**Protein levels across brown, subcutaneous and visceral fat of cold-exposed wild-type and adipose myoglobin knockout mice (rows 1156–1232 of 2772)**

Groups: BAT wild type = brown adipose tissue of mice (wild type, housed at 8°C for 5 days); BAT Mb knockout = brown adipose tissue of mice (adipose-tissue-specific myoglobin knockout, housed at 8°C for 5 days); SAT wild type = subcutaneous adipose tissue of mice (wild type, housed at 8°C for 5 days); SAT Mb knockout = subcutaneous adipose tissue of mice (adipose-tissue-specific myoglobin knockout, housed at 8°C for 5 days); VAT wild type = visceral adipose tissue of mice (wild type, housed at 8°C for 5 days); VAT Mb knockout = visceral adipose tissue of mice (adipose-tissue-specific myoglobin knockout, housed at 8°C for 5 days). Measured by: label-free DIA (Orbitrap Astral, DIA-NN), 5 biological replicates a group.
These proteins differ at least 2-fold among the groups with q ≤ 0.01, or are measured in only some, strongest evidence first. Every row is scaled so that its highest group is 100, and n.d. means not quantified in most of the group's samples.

Mitochondrial carrier homolog 1 (Mtch1): BAT wild type = 100, BAT Mb knockout = 84, SAT wild type = 34, SAT Mb knockout = 31, VAT wild type = 26, VAT Mb knockout = 33; Eukaryotic translation initiation factor 1A, X-chromosomal (Eif1ax): BAT wild type = 100, BAT Mb knockout = 91, SAT wild type = 28, SAT Mb knockout = 29, VAT wild type = 53, VAT Mb knockout = 48; Nascent polypeptide-associated complex subunit alpha, muscle-specific form (Naca): BAT wild type = 100, BAT Mb knockout = 90, SAT wild type = 29, SAT Mb knockout = 31, VAT wild type = 38, VAT Mb knockout = 31; Dedicator of cytokinesis protein 7 (Dock7): BAT wild type = 40, BAT Mb knockout = 38, SAT wild type = 100, SAT Mb knockout = 91, VAT wild type = 74, VAT Mb knockout = 80; Methylmalonate-semialdehyde/malonate-semialdehyde dehydrogenase [acylating], mitochondrial (Aldh6a1): BAT wild type = 100, BAT Mb knockout = 80, SAT wild type = 38, SAT Mb knockout = 29, VAT wild type = 24, VAT Mb knockout = 28; Large ribosomal subunit protein bL28m (Mrpl28): BAT wild type = 100, BAT Mb knockout = 99, SAT wild type = 26, SAT Mb knockout = 24, VAT wild type = 26, VAT Mb knockout = 25; Chondroitin sulfate proteoglycan 4 (Cspg4): BAT wild type = 100, BAT Mb knockout = 97, SAT wild type = 54, SAT Mb knockout = 51, VAT wild type = 28, VAT Mb knockout = 31; Serine hydrolase BPHL (Bphl): BAT wild type = 100, BAT Mb knockout = 95, SAT wild type = 42, SAT Mb knockout = 32, VAT wild type = 34, VAT Mb knockout = 34; Ganglioside GM2 activator (Gm2a): BAT wild type = 23, BAT Mb knockout = 24, SAT wild type = 79, SAT Mb knockout = 81, VAT wild type = 100, VAT Mb knockout = 81; Creatine kinase S-type, mitochondrial (Ckmt2): BAT wild type = 91, BAT Mb knockout = 100, SAT wild type = 8, SAT Mb knockout = 13, VAT wild type = 12, VAT Mb knockout = 13; Synaptic vesicle membrane protein VAT-1 homolog (Vat1): BAT wild type = 34, BAT Mb knockout = 32, SAT wild type = 77, SAT Mb knockout = 79, VAT wild type = 91, VAT Mb knockout = 100; Complement component C1q receptor (Cd93): BAT wild type = 100, BAT Mb knockout = 92, SAT wild type = 33, SAT Mb knockout = 34, VAT wild type = 35, VAT Mb knockout = 41; Large ribosomal subunit protein eL36 (Rpl36): BAT wild type = 100, BAT Mb knockout = 99, SAT wild type = 29, SAT Mb knockout = 30, VAT wild type = 26, VAT Mb knockout = 40; Carbohydrate sulfotransferase 12 (Chst12): BAT wild type = 32, BAT Mb knockout = 26, SAT wild type = 90, SAT Mb knockout = 100, VAT wild type = 70, VAT Mb knockout = 87; Myoferlin (Myof): BAT wild type = 27, BAT Mb knockout = 26, SAT wild type = 63, SAT Mb knockout = 70, VAT wild type = 100, VAT Mb knockout = 87; Aspartate--tRNA ligase, mitochondrial (Dars2): BAT wild type = 100, BAT Mb knockout = 89, SAT wild type = 33, SAT Mb knockout = 30, VAT wild type = 33, VAT Mb knockout = 35; Interferon gamma receptor 1 (Ifngr1): BAT wild type = 39, BAT Mb knockout = 34, SAT wild type = 100, SAT Mb knockout = 82, VAT wild type = 86, VAT Mb knockout = 79; Rho GTPase-activating protein 45 (Arhgap45): BAT wild type = 22, BAT Mb knockout = 24, SAT wild type = 42, SAT Mb knockout = 52, VAT wild type = 100, VAT Mb knockout = 96; Pleckstrin homology-like domain family A member 3 (Phlda3): BAT wild type = 28, BAT Mb knockout = 33, SAT wild type = 100, SAT Mb knockout = 83, VAT wild type = 79, VAT Mb knockout = 81; Cystathionine gamma-lyase (Cth): BAT wild type = 23, BAT Mb knockout = 22, SAT wild type = 70, SAT Mb knockout = 100, VAT wild type = 78, VAT Mb knockout = 77; X-ray repair cross-complementing protein 6 (Xrcc6): BAT wild type = 28, BAT Mb knockout = 38, SAT wild type = 76, SAT Mb knockout = 84, VAT wild type = 94, VAT Mb knockout = 100; Eukaryotic elongation factor 2 kinase (Eef2k): BAT wild type = 34, BAT Mb knockout = 34, SAT wild type = 100, SAT Mb knockout = 88, VAT wild type = 91, VAT Mb knockout = 78; Methionine-R-sulfoxide reductase B3, mitochondrial (Msrb3): BAT wild type = 30, BAT Mb knockout = 28, SAT wild type = 100, SAT Mb knockout = 91, VAT wild type = 89, VAT Mb knockout = 85; Aldose reductase-related protein 2 (Akr1b8): BAT wild type = 85, BAT Mb knockout = 100, SAT wild type = 34, SAT Mb knockout = 35, VAT wild type = 37, VAT Mb knockout = 37; Anoctamin-10 (Ano10): BAT wild type = 32, BAT Mb knockout = 35, SAT wild type = 98, SAT Mb knockout = 100, VAT wild type = 82, VAT Mb knockout = 88.
Phospholipase DDHD1 (Ddhd1): BAT wild type = 85, BAT Mb knockout = 100, SAT wild type = 31, SAT Mb knockout = 30, VAT wild type = 37, VAT Mb knockout = 35; Two pore calcium channel protein 1 (Tpcn1): BAT wild type = 89, BAT Mb knockout = 100, SAT wild type = 30, SAT Mb knockout = 34, VAT wild type = 32, VAT Mb knockout = 36; Outer mitochondrial transmembrane helix translocase (Atad1): BAT wild type = 100, BAT Mb knockout = 99, SAT wild type = 37, SAT Mb knockout = 40, VAT wild type = 38, VAT Mb knockout = 43; Kinesin-like protein KIF13A (Kif13a): BAT wild type = 40, BAT Mb knockout = 39, SAT wild type = 99, SAT Mb knockout = 100, VAT wild type = 97, VAT Mb knockout = 99; Elongation factor 1-alpha 2 (Eef1a2): BAT wild type = 81, BAT Mb knockout = 100, SAT wild type = 12, SAT Mb knockout = 13, VAT wild type = 12, VAT Mb knockout = 8; Pro-cathepsin H (Ctsh): BAT wild type = 31, BAT Mb knockout = 19, SAT wild type = 57, SAT Mb knockout = 35, VAT wild type = 100, VAT Mb knockout = 55; Numb-like protein (Numbl): BAT wild type = 37, BAT Mb knockout = 27, SAT wild type = 83, SAT Mb knockout = 100, VAT wild type = 81, VAT Mb knockout = 70; Serine/arginine repetitive matrix protein 1 (Srrm1): BAT wild type = 100, BAT Mb knockout = 89, SAT wild type = 22, SAT Mb knockout = 29, VAT wild type = 35, VAT Mb knockout = 36; Mitochondrial inner membrane protein Mpv17 (Mpv17): BAT wild type = 100, BAT Mb knockout = 99, SAT wild type = 31, SAT Mb knockout = 25, VAT wild type = 20, VAT Mb knockout = 24; Na(+)/H(+) exchange regulatory cofactor NHE-RF1 (Nherf1): BAT wild type = 97, BAT Mb knockout = 98, SAT wild type = 22, SAT Mb knockout = 38, VAT wild type = 100, VAT Mb knockout = 51; NF-kappa-B-activating protein (Nkap): BAT wild type = 100, BAT Mb knockout = 77, SAT wild type = 15, SAT Mb knockout = 26, VAT wild type = 30, VAT Mb knockout = 25; Guanine nucleotide-binding protein G(i) subunit alpha-3 (Gnai3): BAT wild type = 41, BAT Mb knockout = 42, SAT wild type = 100, SAT Mb knockout = 88, VAT wild type = 92, VAT Mb knockout = 87; TraB domain-containing protein (Trabd): BAT wild type = 96, BAT Mb knockout = 100, SAT wild type = 39, SAT Mb knockout = 29, VAT wild type = 34, VAT Mb knockout = 26; Isovaleryl-CoA dehydrogenase, mitochondrial (Ivd): BAT wild type = 100, BAT Mb knockout = 70, SAT wild type = 41, SAT Mb knockout = 27, VAT wild type = 22, VAT Mb knockout = 23; Large ribosomal subunit protein eL38 (Rpl38): BAT wild type = 100, BAT Mb knockout = 95, SAT wild type = 28, SAT Mb knockout = 29, VAT wild type = 35, VAT Mb knockout = 30; Maspardin (Spg21): BAT wild type = 39, BAT Mb knockout = 34, SAT wild type = 69, SAT Mb knockout = 63, VAT wild type = 94, VAT Mb knockout = 100; FAST kinase domain-containing protein 5, mitochondrial (Fastkd5): BAT wild type = 90, BAT Mb knockout = 100, SAT wild type = 26, SAT Mb knockout = 32, VAT wild type = 31, VAT Mb knockout = 29; Coagulation factor IX (F9): BAT wild type = 90, BAT Mb knockout = 100, SAT wild type = 48, SAT Mb knockout = 47, VAT wild type = 20, VAT Mb knockout = 16; Inositol 1,4,5-trisphosphate-gated calcium channel ITPR2 (Itpr2): BAT wild type = 93, BAT Mb knockout = 100, SAT wild type = 33, SAT Mb knockout = 35, VAT wild type = 33, VAT Mb knockout = 33; Large ribosomal subunit protein eL32 (Rpl32): BAT wild type = 92, BAT Mb knockout = 100, SAT wild type = 18, SAT Mb knockout = 27, VAT wild type = 21, VAT Mb knockout = 29; Cell adhesion molecule CEACAM1 (Ceacam1): BAT wild type = 100, BAT Mb knockout = 76, SAT wild type = 16, SAT Mb knockout = 15, VAT wild type = 21, VAT Mb knockout = 22; Inhibitor of nuclear factor kappa-B kinase subunit beta (Ikbkb): BAT wild type = 38, BAT Mb knockout = 39, SAT wild type = 93, SAT Mb knockout = 93, VAT wild type = 81, VAT Mb knockout = 100; Diacylglycerol lipase-beta (Daglb): BAT wild type = 15, BAT Mb knockout = 16, SAT wild type = 33, SAT Mb knockout = 34, VAT wild type = 70, VAT Mb knockout = 100; Thioredoxin-related transmembrane protein 2 (Tmx2): BAT wild type = 100, BAT Mb knockout = 100, SAT wild type = 39, SAT Mb knockout = 43, VAT wild type = 33, VAT Mb knockout = 35; Methylenetetrahydrofolate reductase (NADPH) (Mthfr): BAT wild type = 36, BAT Mb knockout = 29, SAT wild type = 100, SAT Mb knockout = 82, VAT wild type = 76, VAT Mb knockout = 68.
Hydroxymethylglutaryl-CoA lyase, mitochondrial (Hmgcl): BAT wild type = 100, BAT Mb knockout = 100, SAT wild type = 49, SAT Mb knockout = 45, VAT wild type = 36, VAT Mb knockout = 38; Pre-B-cell leukemia transcription factor-interacting protein 1 (Pbxip1): BAT wild type = 100, BAT Mb knockout = 75, SAT wild type = 36, SAT Mb knockout = 31, VAT wild type = 37, VAT Mb knockout = 29; 8-oxo-dGDP phosphatase NUDT18 (Nudt18): BAT wild type = 29, BAT Mb knockout = 33, SAT wild type = 99, SAT Mb knockout = 87, VAT wild type = 76, VAT Mb knockout = 100; ATP-dependent RNA helicase DHX30 (Dhx30): BAT wild type = 100, BAT Mb knockout = 90, SAT wild type = 50, SAT Mb knockout = 41, VAT wild type = 33, VAT Mb knockout = 39; Biotin--protein ligase (Hlcs): BAT wild type = 34, BAT Mb knockout = 31, SAT wild type = 100, SAT Mb knockout = 91, VAT wild type = 76, VAT Mb knockout = 73; Glypican-1 (Gpc1): BAT wild type = 28, BAT Mb knockout = 29, SAT wild type = 91, SAT Mb knockout = 100, VAT wild type = 59, VAT Mb knockout = 71; Serine hydroxymethyltransferase, mitochondrial (Shmt2): BAT wild type = 92, BAT Mb knockout = 100, SAT wild type = 41, SAT Mb knockout = 38, VAT wild type = 36, VAT Mb knockout = 40; Galactosylgalactosylxylosylprotein 3-beta-glucuronosyltransferase 3 (B3gat3): BAT wild type = 100, BAT Mb knockout = 88, SAT wild type = 37, SAT Mb knockout = 40, VAT wild type = 37, VAT Mb knockout = 31; Solute carrier family 66 member 3 (Slc66a3): BAT wild type = 24, BAT Mb knockout = 18, SAT wild type = 100, SAT Mb knockout = 72, VAT wild type = 84, VAT Mb knockout = 90; Sterol-4-alpha-carboxylate 3-dehydrogenase, decarboxylating (Nsdhl): BAT wild type = 28, BAT Mb knockout = 36, SAT wild type = 68, SAT Mb knockout = 96, VAT wild type = 68, VAT Mb knockout = 100; SLAM family member 5 (Cd84): BAT wild type = 11, BAT Mb knockout = 12, SAT wild type = 14, SAT Mb knockout = 31, VAT wild type = 100, VAT Mb knockout = 84; Molybdenum cofactor sulfurase (Mocos): BAT wild type = 28, BAT Mb knockout = 31, SAT wild type = 63, SAT Mb knockout = 69, VAT wild type = 96, VAT Mb knockout = 100; 11-beta-hydroxysteroid dehydrogenase 1 (Hsd11b1): BAT wild type = 27, BAT Mb knockout = 21, SAT wild type = 100, SAT Mb knockout = 65, VAT wild type = 46, VAT Mb knockout = 44; Collagen alpha-1(I) chain (Col1a1): BAT wild type = 30, BAT Mb knockout = 23, SAT wild type = 88, SAT Mb knockout = 100, VAT wild type = 55, VAT Mb knockout = 54; Serine/threonine-protein phosphatase 5 (Ppp5c): BAT wild type = 100, BAT Mb knockout = 93, SAT wild type = 49, SAT Mb knockout = 41, VAT wild type = 47, VAT Mb knockout = 38; Tectonin beta-propeller repeat-containing protein 1 (Tecpr1): BAT wild type = 99, BAT Mb knockout = 100, SAT wild type = 46, SAT Mb knockout = 40, VAT wild type = 35, VAT Mb knockout = 32; Mitochondrial import receptor subunit TOM70 (Tomm70): BAT wild type = 100, BAT Mb knockout = 85, SAT wild type = 44, SAT Mb knockout = 40, VAT wild type = 37, VAT Mb knockout = 43; TBC domain-containing protein kinase-like protein (Tbck): BAT wild type = 49, BAT Mb knockout = 41, SAT wild type = 95, SAT Mb knockout = 93, VAT wild type = 94, VAT Mb knockout = 100; Intermembrane lipid transfer protein VPS13C (Vps13c): BAT wild type = 85, BAT Mb knockout = 100, SAT wild type = 50, SAT Mb knockout = 47, VAT wild type = 34, VAT Mb knockout = 31; Peroxisomal membrane protein 2 (Pxmp2): BAT wild type = 21, BAT Mb knockout = 19, SAT wild type = 100, SAT Mb knockout = 60, VAT wild type = 60, VAT Mb knockout = 61; Unconventional myosin-Ic (Myo1c): BAT wild type = 33, BAT Mb knockout = 33, SAT wild type = 100, SAT Mb knockout = 80, VAT wild type = 85, VAT Mb knockout = 81; 1-acylglycerol-3-phosphate O-acyltransferase Pnpla3 (Pnpla3): BAT wild type = 87, BAT Mb knockout = 100, SAT wild type = 30, SAT Mb knockout = 55, VAT wild type = 18, VAT Mb knockout = 29; H-2 class I histocompatibility antigen, Q8 alpha chain (H2-Q8): BAT wild type = 31, BAT Mb knockout = 35, SAT wild type = 82, SAT Mb knockout = 78, VAT wild type = 73, VAT Mb knockout = 100; Peptidyl-prolyl cis-trans isomerase C (Ppic): BAT wild type = 26, BAT Mb knockout = 25, SAT wild type = 50, SAT Mb knockout = 65, VAT wild type = 69, VAT Mb knockout = 100; STAM-binding protein (Stambp): BAT wild type = 39, BAT Mb knockout = 41, SAT wild type = 100, SAT Mb knockout = 100, VAT wild type = 94, VAT Mb knockout = 96.
Tyrosine-protein kinase receptor UFO (Axl): BAT wild type = 31, BAT Mb knockout = 23, SAT wild type = 82, SAT Mb knockout = 94, VAT wild type = 100, VAT Mb knockout = 81; GEL complex subunit OPTI (Rab5if): BAT wild type = 100, BAT Mb knockout = 98, SAT wild type = 18, SAT Mb knockout = 24, VAT wild type = 20, VAT Mb knockout = 21.